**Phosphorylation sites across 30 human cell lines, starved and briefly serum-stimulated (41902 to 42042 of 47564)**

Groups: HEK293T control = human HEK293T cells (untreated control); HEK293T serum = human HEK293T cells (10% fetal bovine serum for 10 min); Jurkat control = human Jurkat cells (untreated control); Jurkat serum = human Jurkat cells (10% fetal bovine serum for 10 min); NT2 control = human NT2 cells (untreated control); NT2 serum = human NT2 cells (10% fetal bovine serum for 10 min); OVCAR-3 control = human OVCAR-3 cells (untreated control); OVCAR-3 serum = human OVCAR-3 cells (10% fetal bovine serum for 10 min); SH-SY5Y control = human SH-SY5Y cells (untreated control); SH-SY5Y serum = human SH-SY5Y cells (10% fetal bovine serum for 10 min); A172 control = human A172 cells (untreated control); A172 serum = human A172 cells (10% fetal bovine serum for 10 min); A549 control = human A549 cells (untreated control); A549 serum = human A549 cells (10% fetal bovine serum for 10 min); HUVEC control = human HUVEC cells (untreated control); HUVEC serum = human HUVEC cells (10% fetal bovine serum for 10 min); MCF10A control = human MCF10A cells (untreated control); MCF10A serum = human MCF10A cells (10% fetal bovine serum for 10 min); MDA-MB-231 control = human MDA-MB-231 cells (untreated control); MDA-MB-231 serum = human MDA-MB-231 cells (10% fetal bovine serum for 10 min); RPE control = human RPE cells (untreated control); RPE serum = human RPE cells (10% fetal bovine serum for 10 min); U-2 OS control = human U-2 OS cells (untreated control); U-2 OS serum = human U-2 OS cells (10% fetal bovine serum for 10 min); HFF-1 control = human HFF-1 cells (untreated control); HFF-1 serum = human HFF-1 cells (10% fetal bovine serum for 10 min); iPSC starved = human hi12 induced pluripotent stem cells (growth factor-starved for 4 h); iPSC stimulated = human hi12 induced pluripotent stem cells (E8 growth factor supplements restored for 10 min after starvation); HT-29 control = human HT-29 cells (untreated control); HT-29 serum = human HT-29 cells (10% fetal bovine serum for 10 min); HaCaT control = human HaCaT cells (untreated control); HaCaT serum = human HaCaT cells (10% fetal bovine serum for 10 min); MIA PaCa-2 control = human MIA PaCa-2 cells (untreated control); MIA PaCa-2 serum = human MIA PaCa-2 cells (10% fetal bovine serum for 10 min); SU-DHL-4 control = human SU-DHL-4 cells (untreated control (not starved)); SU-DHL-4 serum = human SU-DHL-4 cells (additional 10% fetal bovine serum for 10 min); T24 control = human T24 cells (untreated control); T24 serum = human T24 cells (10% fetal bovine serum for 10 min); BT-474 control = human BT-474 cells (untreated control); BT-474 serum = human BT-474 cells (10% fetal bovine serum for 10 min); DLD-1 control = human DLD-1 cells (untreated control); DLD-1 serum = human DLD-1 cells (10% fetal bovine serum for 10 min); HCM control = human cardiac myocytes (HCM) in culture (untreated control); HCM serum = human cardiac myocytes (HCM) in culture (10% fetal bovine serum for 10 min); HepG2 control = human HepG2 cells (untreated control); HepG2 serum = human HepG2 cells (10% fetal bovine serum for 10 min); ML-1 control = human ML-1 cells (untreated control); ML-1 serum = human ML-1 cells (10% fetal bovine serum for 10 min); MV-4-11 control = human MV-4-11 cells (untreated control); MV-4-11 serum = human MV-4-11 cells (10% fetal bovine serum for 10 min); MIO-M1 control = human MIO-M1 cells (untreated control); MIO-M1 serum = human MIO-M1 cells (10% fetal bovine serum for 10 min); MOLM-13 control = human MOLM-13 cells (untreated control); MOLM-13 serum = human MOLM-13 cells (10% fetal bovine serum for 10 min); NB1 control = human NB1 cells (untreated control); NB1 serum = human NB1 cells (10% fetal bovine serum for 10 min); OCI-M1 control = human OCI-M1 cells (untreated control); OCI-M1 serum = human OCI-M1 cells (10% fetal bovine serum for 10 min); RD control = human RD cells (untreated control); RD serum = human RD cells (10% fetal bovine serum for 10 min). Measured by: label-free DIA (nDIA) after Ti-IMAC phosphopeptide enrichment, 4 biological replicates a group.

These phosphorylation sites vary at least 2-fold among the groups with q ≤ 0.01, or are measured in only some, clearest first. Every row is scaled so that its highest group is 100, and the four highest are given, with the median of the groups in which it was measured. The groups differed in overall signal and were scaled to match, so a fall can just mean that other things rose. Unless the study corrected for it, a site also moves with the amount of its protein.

EXPH5 S248 [Q8NEV8]: DLD-1 control (100), HaCaT serum (76), DLD-1 serum (76), HaCaT control (75), median of 6 (75)
CDC25B T54 [P30305]: iPSC stimulated (100), iPSC starved (6)
ZFYVE9 S413 [O95405]: OVCAR-3 control (100), T24 serum (79), OVCAR-3 serum (57), SH-SY5Y serum (35), median of 6 (35)
ESS2 Y335 [Q96DF8]: MOLM-13 control (100), Jurkat serum (74), MOLM-13 serum (68), HT-29 serum (53), median of 10 (26)
CCT2 T242 [P78371]: HCM serum (100), MCF10A control (50), OVCAR-3 serum (40), A549 control (38), median of 10 (33)
PMS1 S80 [P54277]: OCI-M1 control (100), OCI-M1 serum (78), Jurkat serum (20), Jurkat control (11)
GMPPA S322 [Q96IJ6]: OCI-M1 serum (100), OCI-M1 control (6)
C1orf226 S235 [A1L170]: BT-474 control (100), BT-474 serum (4)
TLK2 T52 [Q86UE8]: iPSC starved (100), NT2 control (45), iPSC stimulated (45), NT2 serum (44), median of 8 (28)
GAREM1 T545 [Q9H706]: HaCaT serum (100), HaCaT control (69), HEK293T serum (37), HEK293T control (4)
SYTL2 S466 [Q9HCH5]: MCF10A serum (100), MCF10A control (31), MIA PaCa-2 serum (26), A549 serum (14), median of 6 (14)
DYRK1A T751 [Q13627]: A172 control (100), SU-DHL-4 control (33), A172 serum (14), iPSC starved (11), median of 6 (11)
CLDN16 S202 [Q9Y5I7]: ML-1 control (100), ML-1 serum (76), OVCAR-3 serum (20), OVCAR-3 control (14)
RPS6KA2 Y225 [Q15349]: HepG2 serum (100), HepG2 control (39), ML-1 control (5), ML-1 serum (5)
FAM111B S352 [Q6SJ93]: SU-DHL-4 control (100), U-2 OS control (77), SU-DHL-4 serum (74), DLD-1 serum (52), median of 12 (26)
VPS13B T1027 [Q7Z7G8]: MCF10A control (100), U-2 OS control (83), ML-1 control (76), MDA-MB-231 control (68), median of 18 (42)
CHD7 S2213 [Q9P2D1]: SU-DHL-4 serum (100), SH-SY5Y control (55), SH-SY5Y serum (49), SU-DHL-4 control (37), median of 10 (32)
MYH10 S1037 [P35580]: HFF-1 control (100), iPSC stimulated (100), iPSC starved (69), SH-SY5Y serum (34), median of 8 (34)
DBNL S160 [Q9UJU6]: HCM control (100), HCM serum (84), ML-1 control (46), MIO-M1 serum (41), median of 8 (36)
TRIP6 S2 [Q15654]: HaCaT control (100), HaCaT serum (8)
SREK1IP1 S149 [Q8N9Q2]: T24 serum (100), SU-DHL-4 serum (40), SU-DHL-4 control (34), T24 control (6)
NAA10 S216 [P41227]: T24 serum (100), OVCAR-3 serum (70), OVCAR-3 control (51), T24 control (11), median of 6 (11)
PRKD2 S706 and/or T714 [Q9BZL6]: MV-4-11 serum (100), MV-4-11 control (77), ML-1 serum (53), ML-1 control (22)
HOXD11 S241 [P31277]: HEK293T control (100), HaCaT control (75), HaCaT serum (40), HEK293T serum (7)
NF1 T467 [P21359]: U-2 OS serum (100), U-2 OS control (10), MV-4-11 serum (6), NB1 control (6), median of 6 (6)
PGAM4 S14 [Q8N0Y7]: OCI-M1 serum (100), OCI-M1 control (79), SU-DHL-4 serum (75), SU-DHL-4 control (30), median of 6 (30)
COTL1 T141 [Q14019]: SU-DHL-4 serum (100), HaCaT serum (96), SU-DHL-4 control (88), MIA PaCa-2 control (71), median of 6 (71)
USP33 S377 [Q8TEY7]: Jurkat control (100), OVCAR-3 control (26), OVCAR-3 serum (11), T24 serum (11), median of 6 (11)
JAZF1 S107 [Q86VZ6]: U-2 OS serum (100), U-2 OS control (7)
AFAP1 S264 [Q8N556]: DLD-1 control (100), DLD-1 serum (9)
CRACD S133 [Q6ZU35]: BT-474 serum (100), BT-474 control (7)
MN1 S861 [Q10571]: RPE serum (100), RPE control (13)
FAM13B S818 [Q9NYF5]: U-2 OS control (100), U-2 OS serum (57), Jurkat serum (46), Jurkat control (37), median of 6 (37)
CADPS2 S65 [Q86UW7]: BT-474 serum (100), BT-474 control (87), iPSC starved (50), iPSC stimulated (47), median of 6 (47)
FAM83F S397 [Q8NEG4]: MCF10A control (100), MCF10A serum (84), iPSC stimulated (39), HaCaT serum (38), median of 8 (29)
DBF4B S109 [Q8NFT6]: Jurkat control (100), MDA-MB-231 control (65), HEK293T serum (62), MOLM-13 control (47), median of 14 (32)
FNIP1 S214 [Q8TF40]: HT-29 serum (100), BT-474 serum (27), HT-29 control (24), RD serum (19), median of 6 (19)
BCL6 S330 [P41182]: SU-DHL-4 control (100), SU-DHL-4 serum (95), HT-29 serum (36), HT-29 control (30), median of 6 (30)
DLG5 S200 [Q8TDM6]: RPE serum (100), HCM serum (18), HCM control (10), RPE control (7)
CCDC144A S1259 [A2RUR9]: MCF10A serum (100), MCF10A control (85), HT-29 serum (74), HT-29 control (31), median of 6 (31)
GPATCH2L S16 [Q9NWQ4]: A549 control (100), A549 serum (61), Jurkat serum (44), T24 control (17), median of 6 (17)
MISP3 S174 [Q96FF7]: HepG2 serum (100), HepG2 control (49), OVCAR-3 control (21), A549 control (19), median of 6 (19)
SHC2 S467 [P98077]: RD control (100), RD serum (66), HUVEC control (43), U-2 OS control (43), median of 8 (27)
TP53BP1 S1631 [Q12888]: T24 control (100), T24 serum (65), RD control (57), SH-SY5Y serum (47), median of 8 (25)
HSPA4L S587 [O95757]: HT-29 serum (100), A549 serum (11), A549 control (4), HT-29 control (4)
PLEC S3483 [Q15149]: HT-29 control (100), HT-29 serum (50), DLD-1 serum (20), HFF-1 control (20), median of 6 (20)
PFAS S225 [O15067]: MOLM-13 control (100), Jurkat serum (97), MOLM-13 serum (58), Jurkat control (35), median of 6 (35)
SAMHD1 S601 [Q9Y3Z3]: T24 serum (100), NB1 control (64), NB1 serum (7), T24 control (7)
TMEM192 S269 [Q8IY95]: MV-4-11 serum (100), iPSC starved (59), MOLM-13 control (54), RD control (37), median of 12 (28)
ERCC6L T740 [Q2NKX8]: U-2 OS control (100), U-2 OS serum (7)
UMPS S34 [P11172]: MOLM-13 serum (100), HepG2 control (94), MOLM-13 control (84), OCI-M1 control (21), median of 6 (21)
KIAA0232 S1191 [Q92628]: BT-474 control (100), BT-474 serum (8)
TLE3 S207 [Q04726]: SH-SY5Y control (100), SH-SY5Y serum (83), BT-474 control (66), BT-474 serum (55), median of 8 (46)
UBE2I S71 [P63279]: SU-DHL-4 control (100), SU-DHL-4 serum (71), T24 serum (64), Jurkat control (59), median of 8 (37)
APC T1368 [P25054]: SH-SY5Y control (100), SH-SY5Y serum (42), NB1 control (26), OVCAR-3 control (15), median of 8 (15)
FAHD1 S33 [Q6P587]: BT-474 serum (100), A549 control (100), DLD-1 serum (90), DLD-1 control (88), median of 10 (80)
PPFIBP2 S441 [Q8ND30]: BT-474 serum (100), BT-474 control (54), DLD-1 control (44), DLD-1 serum (31), median of 8 (16)
PI4KA Y1420 [P42356]: A172 serum (100), A172 control (43), BT-474 serum (30), DLD-1 serum (11), median of 6 (11)
TUBA1B T41 [P68363]: MIO-M1 control (100), Jurkat control (48), SH-SY5Y serum (35), MIO-M1 serum (19), median of 6 (19)
INO80B S99 [Q9C086]: U-2 OS serum (100), U-2 OS control (77), Jurkat serum (37), MV-4-11 serum (25), median of 8 (25)
MYO1B S504 [O43795]: HCM control (100), HCM serum (99), RD control (23), RD serum (19), median of 6 (19)
NUP153 T281 [P49790]: MIA PaCa-2 control (100), T24 control (84), MIO-M1 serum (69), MIO-M1 control (62), median of 12 (44)
ACAD9 S185 [Q9H845]: SU-DHL-4 control (100), RPE serum (57), SU-DHL-4 serum (12), RPE control (7)
RAB11FIP5 S397 [Q9BXF6]: RPE control (100), MDA-MB-231 serum (60), MDA-MB-231 control (51), A172 serum (23), median of 6 (23)
NACA T1620 [E9PAV3]: MDA-MB-231 control (100), MDA-MB-231 serum (71), SH-SY5Y control (51), MIO-M1 serum (35), median of 8 (27)
BCORL1 S1476 [Q5H9F3]: OVCAR-3 control (100), OVCAR-3 serum (78), T24 control (68), SH-SY5Y control (62), median of 10 (47)
AHNAK2 S3013 [Q8IVF2]: HUVEC serum (100), RPE serum (68), RPE control (36), HUVEC control (5)
ARCN1 S195 [P48444]: HCM control (100), HCM serum (38), HepG2 control (24), HepG2 serum (12), median of 8 (11)
SLX4IP S300 [Q5VYV7]: U-2 OS serum (100), U-2 OS control (6)
IGF2R S2440 [P11717]: T24 serum (100), HEK293T control (81), U-2 OS serum (81), HEK293T serum (37), median of 16 (18)
TNS1 T1370 [Q9HBL0]: U-2 OS control (100), U-2 OS serum (68), MDA-MB-231 control (39), MDA-MB-231 serum (6)
KIAA1549L S1775 [Q6ZVL6]: T24 control (100), RPE control (39), T24 serum (35), RPE serum (6)
GAL S76 [P22466]: NB1 serum (100), NB1 control (96), NT2 control (12), NT2 serum (12)
ROCK2 T819 [O75116]: HUVEC serum (100), HUVEC control (95), MIO-M1 control (74), MIO-M1 serum (58), median of 6 (58)
ANKRD12 S1533 [Q6UB98]: U-2 OS control (100), U-2 OS serum (87), OVCAR-3 control (44), OVCAR-3 serum (33), median of 6 (33)
KRBA1 S85 [A5PL33]: Jurkat control (100), Jurkat serum (8)
CLIC6 S322 [Q96NY7]: NT2 serum (100), MDA-MB-231 serum (47), MDA-MB-231 control (27), NT2 control (7)
FGD6 S739 [Q6ZV73]: HaCaT control (100), iPSC starved (48), HT-29 serum (33), iPSC stimulated (27), median of 12 (15)
PCM1 T374 [Q15154]: RPE serum (100), RPE control (4)
CCR1 S340 [P32246]: MV-4-11 control (100), MV-4-11 serum (7)
CEP152 T1620 [O94986]: DLD-1 serum (100), HUVEC serum (62), DLD-1 control (17), HUVEC control (4)
FGD1 S586 [P98174]: NT2 serum (100), A172 serum (95), MDA-MB-231 control (94), A172 control (81), median of 14 (24)
PTEN S338 [P60484]: MOLM-13 serum (100), MOLM-13 control (70), MV-4-11 control (62), MV-4-11 serum (58), median of 6 (58)
RALGAPB S369 [Q86X10]: OVCAR-3 serum (100), ML-1 serum (67), OVCAR-3 control (43), MCF10A serum (33), median of 6 (33)
GPRIN3 S422 [Q6ZVF9]: A549 serum (100), A549 control (6)
WDR47 Y294 [O94967]: SH-SY5Y serum (100), MIA PaCa-2 control (89), MIA PaCa-2 serum (55), SH-SY5Y control (9)
SASH1 S490 [O94885]: A549 serum (100), OVCAR-3 control (75), A549 control (16), OVCAR-3 serum (5)
FAM124A S402 [Q86V42]: iPSC stimulated (100), NT2 serum (62), iPSC starved (57), NT2 control (5)
MAP4K4 S715 [O95819]: SH-SY5Y control (100), SH-SY5Y serum (80), NT2 control (70), Jurkat control (50), median of 8 (50)
MIIP T258 [Q5JXC2]: MV-4-11 serum (100), HT-29 control (80), OCI-M1 control (73), MV-4-11 control (69), median of 18 (48)
DNAJC2 T183 [Q99543]: MOLM-13 serum (100), MOLM-13 control (91), MV-4-11 serum (69), MV-4-11 control (54), median of 6 (54)
ULK1 S692 [O75385]: OVCAR-3 control (100), OVCAR-3 serum (10)
CUL9 T938 [Q8IWT3]: SH-SY5Y control (100), NB1 control (56), SH-SY5Y serum (18), NB1 serum (7)
KRT6A S227 [P02538]: MCF10A control (100), MCF10A serum (68), HaCaT serum (28), HaCaT control (20)
ARHGAP6 S667 [O43182]: HCM control (100), HCM serum (75), RD serum (42), RD control (42), median of 8 (40)
MRTFA S794 [Q969V6]: RD control (100), Jurkat serum (88), RD serum (81), BT-474 control (79), median of 16 (33)
ZFHX4 S3542 [Q86UP3]: T24 serum (100), U-2 OS serum (25), HEK293T serum (21), U-2 OS control (14), median of 10 (10)
WNK1 S1863 [Q9H4A3]: HCM control (100), ML-1 control (50), HCM serum (41), ML-1 serum (40), median of 10 (16)
ZNF185 S130 [O15231]: MDA-MB-231 serum (100), HUVEC serum (13), HUVEC control (6), MDA-MB-231 control (5)
AGAP2 S681 [Q99490]: SU-DHL-4 control (100), Jurkat control (95), SU-DHL-4 serum (89), Jurkat serum (57), median of 10 (23)
ARHGAP32 S583 [A7KAX9]: MIO-M1 serum (100), MDA-MB-231 serum (28), MDA-MB-231 control (25), MIO-M1 control (15), median of 6 (15)
GLCCI1 Y403 [Q86VQ1]: HaCaT control (100), A549 control (27), A549 serum (15), HepG2 serum (12), median of 6 (12)
DCBLD2 T593 [Q96PD2]: OVCAR-3 control (100), OVCAR-3 serum (82), T24 serum (24), HaCaT control (22), median of 6 (22)
PARP14 S823 [Q460N5]: OCI-M1 control (100), OCI-M1 serum (94), Jurkat serum (69), Jurkat control (23), median of 6 (23)
GCC2 S448 [Q8IWJ2]: SU-DHL-4 serum (100), T24 serum (75), SU-DHL-4 control (43), T24 control (28), median of 6 (28)
CHEK1 S357 [O14757]: MOLM-13 serum (100), T24 control (81), SH-SY5Y serum (76), SH-SY5Y control (56), median of 8 (48)
CTNNBIP1 S10 [Q9NSA3]: HepG2 serum (100), HepG2 control (91), DLD-1 serum (26), DLD-1 control (19)
HNF1B S334 [P35680]: HepG2 serum (100), A549 control (69), HepG2 control (45), A549 serum (23), median of 6 (23)
MACROH2A1 S310 [O75367]: MCF10A control (100), MOLM-13 control (80), MOLM-13 serum (74), Jurkat serum (44), median of 10 (20)
EHMT1 S680 [Q9H9B1]: SU-DHL-4 control (100), SU-DHL-4 serum (67), U-2 OS control (17), U-2 OS serum (16)
MAP4 S609 [P27816]: HCM serum (100), HCM control (8)
TRIM29 S95 [Q14134]: HT-29 control (100), HT-29 serum (12)
HNF4G S99 [Q14541]: DLD-1 serum (100), DLD-1 control (8)
KIF5B S819 [P33176]: HaCaT control (100), MIA PaCa-2 control (83), OVCAR-3 control (58), SH-SY5Y serum (44), median of 14 (35)
HUWE1 S3117 [Q7Z6Z7]: T24 control (100), MDA-MB-231 serum (100), MDA-MB-231 control (62), MCF10A serum (58), median of 16 (24)
HNRNPA1 T138 [P09651]: iPSC stimulated (100), SU-DHL-4 serum (72), DLD-1 control (31), SU-DHL-4 control (25), median of 6 (25)
HIPK1 S110 [Q86Z02]: MIO-M1 serum (100), MIO-M1 control (18)
ANKS6 S854 [Q68DC2]: HFF-1 control (100), HFF-1 serum (31), RPE control (24), SH-SY5Y serum (9), median of 6 (9)
SENP2 T203 [Q9HC62]: MV-4-11 serum (100), HEK293T serum (26), HEK293T control (13), MV-4-11 control (7)
VCAN S1349 [P13611]: A549 control (100), A172 control (75), A172 serum (58), NT2 serum (18), median of 6 (18)
ALX4 S200 [Q9H161]: RD control (100), RD serum (70), HEK293T control (60), HEK293T serum (54), median of 6 (54)
PTPRJ S312 [Q12913]: SU-DHL-4 control (100), SU-DHL-4 serum (80), OVCAR-3 serum (18), OVCAR-3 control (12)
NRG1 T430 [Q02297]: A549 control (100), A549 serum (6)
MMGT1 S109 [Q8N4V1]: MOLM-13 serum (100), MOLM-13 control (4)
MLC1 S357 [Q15049]: MOLM-13 control (100), MOLM-13 serum (98), OCI-M1 serum (45), OCI-M1 control (34), median of 6 (34)
SNX19 S705 [Q92543]: iPSC starved (100), MDA-MB-231 serum (97), iPSC stimulated (81), A549 control (71), median of 20 (33)
ZNF587B S87 [E7ETH6]: OCI-M1 control (100), OCI-M1 serum (91), DLD-1 control (56), DLD-1 serum (40), median of 6 (40)
ZNF668 S387 [Q96K58]: OCI-M1 control (100), OCI-M1 serum (7)
TNS1 T1537 [Q9HBL0]: HCM control (100), HCM serum (52), HFF-1 control (47), HFF-1 serum (23), median of 12 (12)
TRA2A S236 [Q13595]: SU-DHL-4 serum (100), MIA PaCa-2 serum (73), SU-DHL-4 control (58), MIA PaCa-2 control (56), median of 6 (56)
PTPN14 S526 [Q15678]: A172 control (100), T24 control (72), A549 control (63), MDA-MB-231 control (32), median of 8 (26)
WDFY4 S1688 [Q6ZS81]: SU-DHL-4 control (100), SU-DHL-4 serum (92), MV-4-11 serum (30), MV-4-11 control (23), median of 6 (23)
POLR3B T12 [Q9NW08]: SU-DHL-4 serum (100), OCI-M1 control (67), OCI-M1 serum (67), MOLM-13 serum (37), median of 8 (34)
ATP8B1 S1226 [O43520]: HCM serum (100), HCM control (99), MDA-MB-231 control (25), MDA-MB-231 serum (19)
MTMR11 S9 [A4FU01]: HFF-1 control (100), HCM control (85), HCM serum (60), MIO-M1 serum (53), median of 10 (39)
EPB41L2 S159 [O43491]: RD control (100), T24 control (76), T24 serum (63), U-2 OS serum (62), median of 12 (32)
FILIP1 S1078 [Q7Z7B0]: RD serum (100), RD control (51), NT2 control (46), iPSC stimulated (43), median of 8 (38)
ACTR1A S3 [P61163]: MCF10A serum (100), RPE control (86), NB1 control (80), RPE serum (76), median of 16 (60)
SNX30 T65 [Q5VWJ9]: A549 serum (100), A549 control (4)
SH3BGRL Y92 [O75368]: MV-4-11 serum (100), MV-4-11 control (44), SU-DHL-4 serum (20), SU-DHL-4 control (14)
AHNAK2 S2612 [Q8IVF2]: A172 control (100), A172 serum (83), HUVEC control (67), HUVEC serum (6)